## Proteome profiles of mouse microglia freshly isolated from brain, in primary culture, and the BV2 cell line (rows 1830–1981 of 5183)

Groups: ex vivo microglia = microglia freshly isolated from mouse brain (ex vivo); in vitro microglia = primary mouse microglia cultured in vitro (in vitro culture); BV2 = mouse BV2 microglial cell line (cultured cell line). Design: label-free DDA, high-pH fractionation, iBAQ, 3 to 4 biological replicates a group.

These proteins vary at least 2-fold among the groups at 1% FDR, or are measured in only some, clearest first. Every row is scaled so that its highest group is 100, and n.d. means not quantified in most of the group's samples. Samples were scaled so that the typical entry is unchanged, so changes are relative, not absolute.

{"gene name": "Sms", "protein id": "P97355", "protein": "Spermine synthase", "ex vivo microglia": 14, "in vitro microglia": 16, "BV2": 100}
{"gene name": "Cbx8", "protein id": "Q9QXV1", "protein": "Chromobox protein homolog 8", "ex vivo microglia": 100, "in vitro microglia": 7, "BV2": 6}
{"gene name": "Xrcc4", "protein id": "Q924T3", "protein": "DNA repair protein XRCC4", "ex vivo microglia": 100, "in vitro microglia": 8, "BV2": 48}
{"gene name": "Kif13b", "protein id": "A0A286YCV9", "protein": "Kinesin-like protein", "ex vivo microglia": 18, "in vitro microglia": 100, "BV2": 24}
{"gene name": "Slc15a4", "protein id": "Q91W98", "protein": "Solute carrier family 15 member 4", "ex vivo microglia": 100, "in vitro microglia": 62, "BV2": 16}
{"gene name": "Cnrip1", "protein id": "Q5M8N0", "protein": "CB1 cannabinoid receptor-interacting protein 1", "ex vivo microglia": 100, "in vitro microglia": 31, "BV2": 8}
{"gene name": "Myo18a", "protein id": "Q9JMH9", "protein": "Unconventional myosin-XVIIIa", "ex vivo microglia": 72, "in vitro microglia": 100, "BV2": 19}
{"gene name": "Top2b", "protein id": "Q64511", "protein": "DNA topoisomerase 2-beta", "ex vivo microglia": 100, "in vitro microglia": 19, "BV2": 18}
{"gene name": "Mcrs1", "protein id": "Q99L90", "protein": "Microspherule protein 1", "ex vivo microglia": 100, "in vitro microglia": 9, "BV2": 25}
{"gene name": "Tjp2", "protein id": "Q9Z0U1", "protein": "Tight junction protein 2", "ex vivo microglia": 17, "in vitro microglia": 55, "BV2": 100}
{"gene name": "Eif6", "protein id": "O55135", "protein": "Eukaryotic translation initiation factor 6", "ex vivo microglia": 14, "in vitro microglia": 27, "BV2": 100}
{"gene name": "Mpv17l2", "protein id": "Q8VIK2", "protein": "Mpv17-like protein 2", "ex vivo microglia": 11, "in vitro microglia": 15, "BV2": 100}
{"gene name": "Smchd1", "protein id": "Q6P5D8", "protein": "Structural maintenance of chromosomes flexible hinge domain-containing protein 1", "ex vivo microglia": 100, "in vitro microglia": 16, "BV2": 33}
{"gene name": "Pdlim7", "protein id": "Q3TJD7", "protein": "PDZ and LIM domain protein 7", "ex vivo microglia": 12, "in vitro microglia": 100, "BV2": 15}
{"gene name": "Pttg1ip", "protein id": "Q8R143", "protein": "Pituitary tumor-transforming gene 1 protein-interacting protein", "ex vivo microglia": 55, "in vitro microglia": 100, "BV2": 9}
{"gene name": "Uqcc1", "protein id": "Q9CWU6", "protein": "Ubiquinol-cytochrome c reductase complex assembly factor 1", "ex vivo microglia": 9, "in vitro microglia": 9, "BV2": 100}
{"gene name": "Znf830", "protein id": "Q8R1N0", "protein": "Zinc finger protein 830", "ex vivo microglia": 100, "in vitro microglia": 15, "BV2": 25}
{"gene name": "Tatdn2", "protein id": "B7ZNL9", "protein": "TatD DNase domain containing 2", "ex vivo microglia": 100, "in vitro microglia": 9, "BV2": 24}
{"gene name": "Asap1", "protein id": "Q9QWY8", "protein": "Arf-GAP with SH3 domain, ANK repeat and PH domain-containing protein 1", "ex vivo microglia": 35, "in vitro microglia": 100, "BV2": 18}
{"gene name": "Cfdp1", "protein id": "O88271", "protein": "Craniofacial development protein 1", "ex vivo microglia": 100, "in vitro microglia": 20, "BV2": 62}
{"gene name": "Tmem70", "protein id": "Q921N7", "protein": "Transmembrane protein 70, mitochondrial", "ex vivo microglia": 15, "in vitro microglia": 25, "BV2": 100}
{"gene name": "Atg2b", "protein id": "Q80XK6", "protein": "Autophagy-related protein 2 homolog B", "ex vivo microglia": 3, "in vitro microglia": 15, "BV2": 100}
{"gene name": "Tsfm", "protein id": "Q9CZR8", "protein": "Elongation factor Ts, mitochondrial", "ex vivo microglia": 13, "in vitro microglia": 31, "BV2": 100}
{"gene name": "Eif3b", "protein id": "Q8JZQ9", "protein": "Eukaryotic translation initiation factor 3 subunit B", "ex vivo microglia": 23, "in vitro microglia": 56, "BV2": 100}
{"gene name": "Fbxo38", "protein id": "Q8BMI0", "protein": "F-box only protein 38", "ex vivo microglia": 100, "in vitro microglia": 10, "BV2": 18}
{"gene name": "Rsl1d1", "protein id": "Q8BVY0", "protein": "Ribosomal L1 domain-containing protein 1", "ex vivo microglia": 56, "in vitro microglia": 18, "BV2": 100}
{"gene name": "Lpcat3", "protein id": "Q91V01", "protein": "Lysophospholipid acyltransferase 5", "ex vivo microglia": 100, "in vitro microglia": 96, "BV2": 18}
{"gene name": "Dhx35", "protein id": "A2ACQ1", "protein": "Probable ATP-dependent RNA helicase DHX35", "ex vivo microglia": 100, "in vitro microglia": 6, "BV2": 38}
{"gene name": "Trmt1", "protein id": "Q3TX08", "protein": "tRNA (guanine(26)-N(2))-dimethyltransferase", "ex vivo microglia": 33, "in vitro microglia": 12, "BV2": 100}
{"gene name": "Col18a1", "protein id": "P39061", "protein": "Collagen alpha-1(XVIII) chain", "ex vivo microglia": 23, "in vitro microglia": 100, "BV2": 6}
{"gene name": "Fahd1", "protein id": "Q8R0F8", "protein": "Oxaloacetate tautomerase FAHD1, mitochondrial", "ex vivo microglia": 17, "in vitro microglia": 10, "BV2": 100}
{"gene name": "Cutc", "protein id": "Q9D8X1", "protein": "Copper homeostasis protein cutC homolog", "ex vivo microglia": 100, "in vitro microglia": 22, "BV2": 16}
{"gene name": "Bnip2", "protein id": "O54940", "protein": "BCL2/adenovirus E1B 19 kDa protein-interacting protein 2", "ex vivo microglia": 4, "in vitro microglia": 100, "BV2": 30}
{"gene name": "Exosc9", "protein id": "Q9JHI7", "protein": "Exosome complex component RRP45", "ex vivo microglia": 100, "in vitro microglia": 19, "BV2": 35}
{"gene name": "Exosc2", "protein id": "Q8VBV3", "protein": "Exosome complex component RRP4", "ex vivo microglia": 100, "in vitro microglia": 18, "BV2": 34}
{"gene name": "Wdr1", "protein id": "O88342", "protein": "WD repeat-containing protein 1", "ex vivo microglia": 48, "in vitro microglia": 100, "BV2": 20}
{"gene name": "Txnrd3", "protein id": "Q99MD6", "protein": "Thioredoxin reductase 3", "ex vivo microglia": 13, "in vitro microglia": 6, "BV2": 100}
{"gene name": "Pik3r2", "protein id": "O08908", "protein": "Phosphatidylinositol 3-kinase regulatory subunit beta", "ex vivo microglia": 7, "in vitro microglia": 41, "BV2": 100}
{"gene name": "Lrrfip1", "protein id": "Q3UZ39", "protein": "Leucine-rich repeat flightless-interacting protein 1", "ex vivo microglia": 21, "in vitro microglia": 100, "BV2": 57}
{"gene name": "Mtr", "protein id": "A6H5Y3", "protein": "Methionine synthase", "ex vivo microglia": 100, "in vitro microglia": 64, "BV2": 13}
{"gene name": "Patz1", "protein id": "Q5NBY9", "protein": "POZ (BTB) and AT hook-containing zinc finger 1", "ex vivo microglia": 100, "in vitro microglia": "n.d.", "BV2": 6}
{"gene name": "Srm", "protein id": "Q64674", "protein": "Spermidine synthase", "ex vivo microglia": 18, "in vitro microglia": 17, "BV2": 100}
{"gene name": "Dnase1l1", "protein id": "Q9D7J6", "protein": "Deoxyribonuclease-1-like 1", "ex vivo microglia": "n.d.", "in vitro microglia": 100, "BV2": 10}
{"gene name": "Arid2", "protein id": "E9Q7E2", "protein": "AT-rich interactive domain-containing protein 2", "ex vivo microglia": 100, "in vitro microglia": 11, "BV2": 29}
{"gene name": "Adat3", "protein id": "Q6PAT0", "protein": "Probable inactive tRNA-specific adenosine deaminase-like protein 3", "ex vivo microglia": 55, "in vitro microglia": 9, "BV2": 100}
{"gene name": "Med24", "protein id": "Q99K74", "protein": "Mediator of RNA polymerase II transcription subunit 24", "ex vivo microglia": 100, "in vitro microglia": 11, "BV2": 27}
{"gene name": "Atpaf1", "protein id": "Q811I0", "protein": "ATP synthase mitochondrial F1 complex assembly factor 1", "ex vivo microglia": 10, "in vitro microglia": 56, "BV2": 100}
{"gene name": "Ddx42", "protein id": "Q810A7", "protein": "ATP-dependent RNA helicase DDX42", "ex vivo microglia": 100, "in vitro microglia": 21, "BV2": 32}
{"gene name": "Mphosph8", "protein id": "Q3TYA6", "protein": "M-phase phosphoprotein 8", "ex vivo microglia": 100, "in vitro microglia": 10, "BV2": 37}
{"gene name": "Ccnd1", "protein id": "P25322", "protein": "G1/S-specific cyclin-D1", "ex vivo microglia": 100, "in vitro microglia": "n.d.", "BV2": 8}
{"gene name": "Uhrf2", "protein id": "Q7TMI3", "protein": "E3 ubiquitin-protein ligase UHRF2", "ex vivo microglia": 100, "in vitro microglia": 11, "BV2": 19}
{"gene name": "Prkx", "protein id": "Q922R0", "protein": "cAMP-dependent protein kinase catalytic subunit PRKX", "ex vivo microglia": 3, "in vitro microglia": 22, "BV2": 100}
{"gene name": "Cand2", "protein id": "Q6ZQ73", "protein": "Cullin-associated NEDD8-dissociated protein 2", "ex vivo microglia": 100, "in vitro microglia": 78, "BV2": 9}
{"gene name": "Pgd", "protein id": "Q9DCD0", "protein": "6-phosphogluconate dehydrogenase, decarboxylating", "ex vivo microglia": 22, "in vitro microglia": 100, "BV2": 34}
{"gene name": "Snta1", "protein id": "Q61234", "protein": "Alpha-1-syntrophin", "ex vivo microglia": 100, "in vitro microglia": 49, "BV2": 14}
{"gene name": "Mrpl16", "protein id": "Q99N93", "protein": "Large ribosomal subunit protein uL16m", "ex vivo microglia": 7, "in vitro microglia": 38, "BV2": 100}
{"gene name": "Srpra", "protein id": "Q9DBG7", "protein": "Signal recognition particle receptor subunit alpha", "ex vivo microglia": 16, "in vitro microglia": 39, "BV2": 100}
{"gene name": "Pdcl", "protein id": "Q9DBX2", "protein": "Phosducin-like protein", "ex vivo microglia": 15, "in vitro microglia": 44, "BV2": 100}
{"gene name": "Aldh2", "protein id": "P47738", "protein": "Aldehyde dehydrogenase, mitochondrial", "ex vivo microglia": 19, "in vitro microglia": 100, "BV2": 74}
{"gene name": "Pald1", "protein id": "P70261", "protein": "Paladin", "ex vivo microglia": 55, "in vitro microglia": 100, "BV2": 19}
{"gene name": "Acta2/Actg2", "protein id": "P62737", "protein": "Actin, aortic smooth muscle", "ex vivo microglia": 38, "in vitro microglia": 100, "BV2": 14}
{"gene name": "Bop1", "protein id": "P97452", "protein": "Ribosome biogenesis protein BOP1", "ex vivo microglia": 43, "in vitro microglia": 17, "BV2": 100}
{"gene name": "Pex10", "protein id": "B1AUE5", "protein": "Peroxisome biogenesis factor 10", "ex vivo microglia": 6, "in vitro microglia": "n.d.", "BV2": 100}
{"gene name": "Pgm2", "protein id": "Q7TSV4", "protein": "Phosphopentomutase", "ex vivo microglia": 100, "in vitro microglia": 61, "BV2": 20}
{"gene name": "Fars2", "protein id": "Q99M01", "protein": "Phenylalanine--tRNA ligase, mitochondrial", "ex vivo microglia": 9, "in vitro microglia": 31, "BV2": 100}
{"gene name": "Paf1", "protein id": "Q8K2T8", "protein": "RNA polymerase II-associated factor 1 homolog", "ex vivo microglia": 100, "in vitro microglia": 19, "BV2": 49}
{"gene name": "Gpkow", "protein id": "Q56A08", "protein": "G-patch domain and KOW motifs-containing protein", "ex vivo microglia": 100, "in vitro microglia": 11, "BV2": 47}
{"gene name": "Abcc3", "protein id": "B2RX12", "protein": "ATP-binding cassette sub-family C member 3", "ex vivo microglia": 69, "in vitro microglia": 100, "BV2": 12}
{"gene name": "Coq4", "protein id": "Q8BGB8", "protein": "Ubiquinone biosynthesis protein COQ4 homolog, mitochondrial", "ex vivo microglia": 6, "in vitro microglia": 5, "BV2": 100}
{"gene name": "Dmxl1", "protein id": "Q6PNC0", "protein": "DmX-like protein 1", "ex vivo microglia": 10, "in vitro microglia": 27, "BV2": 100}
{"gene name": "Phf10", "protein id": "Q9D8M7", "protein": "PHD finger protein 10", "ex vivo microglia": 100, "in vitro microglia": 8, "BV2": 26}
{"gene name": "Pfdn5", "protein id": "Q9WU28", "protein": "Prefoldin subunit 5", "ex vivo microglia": 19, "in vitro microglia": 10, "BV2": 100}
{"gene name": "Gnl3", "protein id": "Q8CI11", "protein": "Guanine nucleotide-binding protein-like 3", "ex vivo microglia": 44, "in vitro microglia": 18, "BV2": 100}
{"gene name": "Siglec5", "protein id": "Q920G3", "protein": "Sialic acid-binding Ig-like lectin 5", "ex vivo microglia": 7, "in vitro microglia": 100, "BV2": "n.d."}
{"gene name": "Dse", "protein id": "Q8BLI4", "protein": "Dermatan-sulfate epimerase", "ex vivo microglia": 14, "in vitro microglia": 7, "BV2": 100}
{"gene name": "Dop1b", "protein id": "Q3UHQ6", "protein": "Protein DOP1B", "ex vivo microglia": 16, "in vitro microglia": 100, "BV2": 11}
{"gene name": "Hmgcs1", "protein id": "Q8JZK9", "protein": "Hydroxymethylglutaryl-CoA synthase, cytoplasmic", "ex vivo microglia": 19, "in vitro microglia": 82, "BV2": 100}
{"gene name": "Ago4", "protein id": "Q8CJF8", "protein": "Protein argonaute-4", "ex vivo microglia": 100, "in vitro microglia": "n.d.", "BV2": 3}
{"gene name": "Gde1", "protein id": "Q9JL56", "protein": "Glycerophosphodiester phosphodiesterase 1", "ex vivo microglia": 35, "in vitro microglia": 100, "BV2": 12}
{"gene name": "Dhodh", "protein id": "O35435", "protein": "Dihydroorotate dehydrogenase (quinone), mitochondrial", "ex vivo microglia": 12, "in vitro microglia": 14, "BV2": 100}
{"gene name": "Gdpd1", "protein id": "Q9CRY7", "protein": "Lysophospholipase D GDPD1", "ex vivo microglia": 18, "in vitro microglia": 50, "BV2": 100}
{"gene name": "Lxn", "protein id": "P70202", "protein": "Latexin", "ex vivo microglia": 100, "in vitro microglia": 64, "BV2": 18}
{"gene name": "Sh3bp1", "protein id": "P55194", "protein": "SH3 domain-binding protein 1", "ex vivo microglia": 91, "in vitro microglia": 100, "BV2": 18}
{"gene name": "Gcsh", "protein id": "Q91WK5", "protein": "Glycine cleavage system H protein, mitochondrial", "ex vivo microglia": 10, "in vitro microglia": "n.d.", "BV2": 100}
{"gene name": "Ctnna1", "protein id": "P26231", "protein": "Catenin alpha-1", "ex vivo microglia": 39, "in vitro microglia": 100, "BV2": 15}
{"gene name": "Ehmt1", "protein id": "Q5DW34", "protein": "Histone-lysine N-methyltransferase EHMT1", "ex vivo microglia": 100, "in vitro microglia": 9, "BV2": 54}
{"gene name": "Fubp1", "protein id": "Q91WJ8", "protein": "Far upstream element-binding protein 1", "ex vivo microglia": 100, "in vitro microglia": 22, "BV2": 34}
{"gene name": "Capns1", "protein id": "O88456", "protein": "Calpain small subunit 1", "ex vivo microglia": 14, "in vitro microglia": 100, "BV2": 44}
{"gene name": "Acsl4", "protein id": "Q9QUJ7", "protein": "Long-chain-fatty-acid--CoA ligase 4", "ex vivo microglia": 21, "in vitro microglia": 71, "BV2": 100}
{"gene name": "Pip5k1c", "protein id": "O70161", "protein": "Phosphatidylinositol 4-phosphate 5-kinase type-1 gamma", "ex vivo microglia": 13, "in vitro microglia": 100, "BV2": 11}
{"gene name": "Safb", "protein id": "D3YXK2", "protein": "Scaffold attachment factor B1", "ex vivo microglia": 100, "in vitro microglia": 17, "BV2": 24}
{"gene name": "Cmpk2", "protein id": "Q3U5Q7", "protein": "UMP-CMP kinase 2, mitochondrial", "ex vivo microglia": 15, "in vitro microglia": 100, "BV2": "n.d."}
{"gene name": "Plekha5", "protein id": "E9Q6H8", "protein": "Pleckstrin homology domain containing, family A member 5", "ex vivo microglia": 51, "in vitro microglia": 9, "BV2": 100}
{"gene name": "Thoc1", "protein id": "Q8R3N6", "protein": "THO complex subunit 1", "ex vivo microglia": 100, "in vitro microglia": 20, "BV2": 33}
{"gene name": "Naip2", "protein id": "Q9QUK4", "protein": "Baculoviral IAP repeat-containing protein 1b", "ex vivo microglia": 18, "in vitro microglia": 100, "BV2": 19}
{"gene name": "Pdlim5", "protein id": "Q8CI51", "protein": "PDZ and LIM domain protein 5", "ex vivo microglia": 22, "in vitro microglia": 100, "BV2": 21}
{"gene name": "Thoc6", "protein id": "Q5U4D9", "protein": "THO complex subunit 6 homolog", "ex vivo microglia": 100, "in vitro microglia": 17, "BV2": 44}
{"gene name": "Hdac3", "protein id": "O88895", "protein": "Histone deacetylase 3", "ex vivo microglia": 100, "in vitro microglia": 21, "BV2": 11}
{"gene name": "Dapk3", "protein id": "O54784", "protein": "Death-associated protein kinase 3", "ex vivo microglia": 10, "in vitro microglia": 100, "BV2": 56}
{"gene name": "Zfp809", "protein id": "G3X9G7", "protein": "Zinc finger protein 809", "ex vivo microglia": 100, "in vitro microglia": "n.d.", "BV2": 7}
{"gene name": "Mrpl40", "protein id": "Q9Z2Q5", "protein": "Large ribosomal subunit protein mL40", "ex vivo microglia": 14, "in vitro microglia": 34, "BV2": 100}
{"gene name": "Abca1", "protein id": "P41233", "protein": "Phospholipid-transporting ATPase ABCA1", "ex vivo microglia": 13, "in vitro microglia": 100, "BV2": 27}
{"gene name": "P4ha1", "protein id": "Q60715", "protein": "Prolyl 4-hydroxylase subunit alpha-1", "ex vivo microglia": 17, "in vitro microglia": 100, "BV2": 28}
{"gene name": "Rab34", "protein id": "Q64008", "protein": "Ras-related protein Rab-34", "ex vivo microglia": 12, "in vitro microglia": 100, "BV2": "n.d."}
{"gene name": "Gmpr", "protein id": "Q9DCZ1", "protein": "GMP reductase 1", "ex vivo microglia": 100, "in vitro microglia": 26, "BV2": 18}
{"gene name": "Rprd1b", "protein id": "Q9CSU0", "protein": "Regulation of nuclear pre-mRNA domain-containing protein 1B", "ex vivo microglia": 100, "in vitro microglia": 19, "BV2": 42}
{"gene name": "Bicd2", "protein id": "Q921C5", "protein": "Protein bicaudal D homolog 2", "ex vivo microglia": 14, "in vitro microglia": 100, "BV2": 39}
{"gene name": "Pex6", "protein id": "Q99LC9", "protein": "Peroxisomal ATPase PEX6", "ex vivo microglia": 17, "in vitro microglia": 8, "BV2": 100}
{"gene name": "Cdk12", "protein id": "Q14AX6", "protein": "Cyclin-dependent kinase 12", "ex vivo microglia": 100, "in vitro microglia": 13, "BV2": 45}
{"gene name": "Gtf3c1", "protein id": "Q8K284", "protein": "General transcription factor 3C polypeptide 1", "ex vivo microglia": 100, "in vitro microglia": 12, "BV2": 32}
{"gene name": "Actl6a", "protein id": "Q9Z2N8", "protein": "Actin-like protein 6A", "ex vivo microglia": 100, "in vitro microglia": 33, "BV2": 22}
{"gene name": "Lrch1", "protein id": "P62046", "protein": "Leucine-rich repeat and calponin homology domain-containing protein 1", "ex vivo microglia": 57, "in vitro microglia": 100, "BV2": 17}
{"gene name": "Rp2", "protein id": "Q9EPK2", "protein": "Protein XRP2", "ex vivo microglia": 72, "in vitro microglia": 100, "BV2": 15}
{"gene name": "Nemp1", "protein id": "Q6ZQE4", "protein": "Nuclear envelope integral membrane protein 1", "ex vivo microglia": 100, "in vitro microglia": 8, "BV2": 12}
{"gene name": "Nudt5", "protein id": "Q9JKX6", "protein": "ADP-sugar pyrophosphatase", "ex vivo microglia": 17, "in vitro microglia": 28, "BV2": 100}
{"gene name": "Cpsf6", "protein id": "Q6NVF9", "protein": "Cleavage and polyadenylation specificity factor subunit 6", "ex vivo microglia": 100, "in vitro microglia": 15, "BV2": 19}
{"gene name": "Smap2", "protein id": "Q7TN29", "protein": "Stromal membrane-associated protein 2", "ex vivo microglia": 71, "in vitro microglia": 100, "BV2": 18}
{"gene name": "Snx9", "protein id": "Q91VH2", "protein": "Sorting nexin-9", "ex vivo microglia": 18, "in vitro microglia": 100, "BV2": 28}
{"gene name": "Nup98", "protein id": "Q6PFD9", "protein": "Nuclear pore complex protein Nup98-Nup96", "ex vivo microglia": 100, "in vitro microglia": 21, "BV2": 47}
{"gene name": "Atp2b1", "protein id": "G5E829", "protein": "Plasma membrane calcium-transporting ATPase 1", "ex vivo microglia": 20, "in vitro microglia": 100, "BV2": 48}
{"gene name": "Aprt", "protein id": "P08030", "protein": "Adenine phosphoribosyltransferase", "ex vivo microglia": 16, "in vitro microglia": 71, "BV2": 100}
{"gene name": "Kank2", "protein id": "Q8BX02", "protein": "KN motif and ankyrin repeat domain-containing protein 2", "ex vivo microglia": 9, "in vitro microglia": 100, "BV2": 51}
{"gene name": "Elf1", "protein id": "Q60775", "protein": "ETS-related transcription factor Elf-1", "ex vivo microglia": 100, "in vitro microglia": 20, "BV2": 7}
{"gene name": "Ccdc90b", "protein id": "Q8C3X2", "protein": "Coiled-coil domain-containing protein 90B, mitochondrial", "ex vivo microglia": 89, "in vitro microglia": 100, "BV2": 10}
{"gene name": "Isy1", "protein id": "Q69ZQ2", "protein": "Pre-mRNA-splicing factor ISY1 homolog", "ex vivo microglia": 100, "in vitro microglia": 12, "BV2": 21}
{"gene name": "Tstd3", "protein id": "Q9D0B5", "protein": "Thiosulfate sulfurtransferase/rhodanese-like domain-containing protein 3", "ex vivo microglia": 10, "in vitro microglia": 30, "BV2": 100}
{"gene name": "Ints4", "protein id": "Q8CIM8", "protein": "Integrator complex subunit 4", "ex vivo microglia": 100, "in vitro microglia": 15, "BV2": 40}
{"gene name": "Rft1", "protein id": "Q8C3B8", "protein": "Man(5)GlcNAc(2)-PP-dolichol translocation protein RFT1", "ex vivo microglia": 100, "in vitro microglia": 63, "BV2": 9}
{"gene name": "Hectd3", "protein id": "Q3U487", "protein": "E3 ubiquitin-protein ligase HECTD3", "ex vivo microglia": 16, "in vitro microglia": 100, "BV2": 14}
{"gene name": "Mrps18b", "protein id": "Q99N84", "protein": "Small ribosomal subunit protein mS40", "ex vivo microglia": 12, "in vitro microglia": 15, "BV2": 100}
{"gene name": "Msrb2", "protein id": "Q78J03", "protein": "Methionine-R-sulfoxide reductase B2, mitochondrial", "ex vivo microglia": 100, "in vitro microglia": 6, "BV2": "n.d."}
{"gene name": "Slc44a1", "protein id": "Q6X893", "protein": "Choline transporter-like protein 1", "ex vivo microglia": 44, "in vitro microglia": 100, "BV2": 15}
{"gene name": "Tlr4", "protein id": "Q9QUK6", "protein": "Toll-like receptor 4", "ex vivo microglia": 7, "in vitro microglia": 28, "BV2": 100}
{"gene name": "Fbxl18", "protein id": "F8VQK6", "protein": "F-box and leucine-rich repeat protein 18", "ex vivo microglia": 7, "in vitro microglia": 13, "BV2": 100}
{"gene name": "Pip4k2c", "protein id": "Q91XU3", "protein": "Phosphatidylinositol 5-phosphate 4-kinase type-2 gamma", "ex vivo microglia": 13, "in vitro microglia": 80, "BV2": 100}
{"gene name": "Trmt2a", "protein id": "Q8BNV1", "protein": "tRNA (uracil-5-)-methyltransferase homolog A", "ex vivo microglia": 100, "in vitro microglia": 17, "BV2": 46}
{"gene name": "Abhd3", "protein id": "Q91ZH7", "protein": "Phospholipase ABHD3", "ex vivo microglia": 100, "in vitro microglia": 8, "BV2": "n.d."}
{"gene name": "Tmem62", "protein id": "Q8BXJ9", "protein": "Transmembrane protein 62", "ex vivo microglia": 9, "in vitro microglia": 100, "BV2": 14}
{"gene name": "Castor1", "protein id": "Q9CWQ8", "protein": "Cytosolic arginine sensor for mTORC1 subunit 1", "ex vivo microglia": 7, "in vitro microglia": 100, "BV2": 47}
{"gene name": "Larp1", "protein id": "Q6ZQ58", "protein": "La-related protein 1", "ex vivo microglia": 18, "in vitro microglia": 60, "BV2": 100}
{"gene name": "Nsdhl", "protein id": "Q9R1J0", "protein": "Sterol-4-alpha-carboxylate 3-dehydrogenase, decarboxylating", "ex vivo microglia": 14, "in vitro microglia": 32, "BV2": 100}
{"gene name": "Cdc37l1", "protein id": "Q9CZP7", "protein": "Hsp90 co-chaperone Cdc37-like 1", "ex vivo microglia": 6, "in vitro microglia": 28, "BV2": 100}
{"gene name": "Rpap1", "protein id": "Q80TE0", "protein": "RNA polymerase II-associated protein 1", "ex vivo microglia": 8, "in vitro microglia": 54, "BV2": 100}
{"gene name": "Son", "protein id": "Q9QX47", "protein": "Protein SON", "ex vivo microglia": 100, "in vitro microglia": 21, "BV2": 24}
{"gene name": "Sf3b4", "protein id": "Q8QZY9", "protein": "Splicing factor 3B subunit 4", "ex vivo microglia": 100, "in vitro microglia": 16, "BV2": 33}
{"gene name": "Fnip1", "protein id": "Q68FD7", "protein": "Folliculin-interacting protein 1", "ex vivo microglia": 5, "in vitro microglia": "n.d.", "BV2": 100}
{"gene name": "Mtpap", "protein id": "Q9D0D3", "protein": "Poly(A) RNA polymerase, mitochondrial", "ex vivo microglia": 17, "in vitro microglia": 13, "BV2": 100}
{"gene name": "Saal1", "protein id": "Q9D2C2", "protein": "Protein SAAL1", "ex vivo microglia": 100, "in vitro microglia": 15, "BV2": 69}
{"gene name": "Hpf1", "protein id": "Q8CFE2", "protein": "Histone PARylation factor 1", "ex vivo microglia": 100, "in vitro microglia": 16, "BV2": 40}
{"gene name": "Maged1", "protein id": "Q9QYH6", "protein": "Melanoma-associated antigen D1", "ex vivo microglia": 7, "in vitro microglia": 75, "BV2": 100}
{"gene name": "Aars2", "protein id": "Q14CH7", "protein": "Alanine--tRNA ligase, mitochondrial", "ex vivo microglia": 12, "in vitro microglia": 11, "BV2": 100}
{"gene name": "Dnase2", "protein id": "P56542", "protein": "Deoxyribonuclease-2-alpha", "ex vivo microglia": 15, "in vitro microglia": 100, "BV2": 47}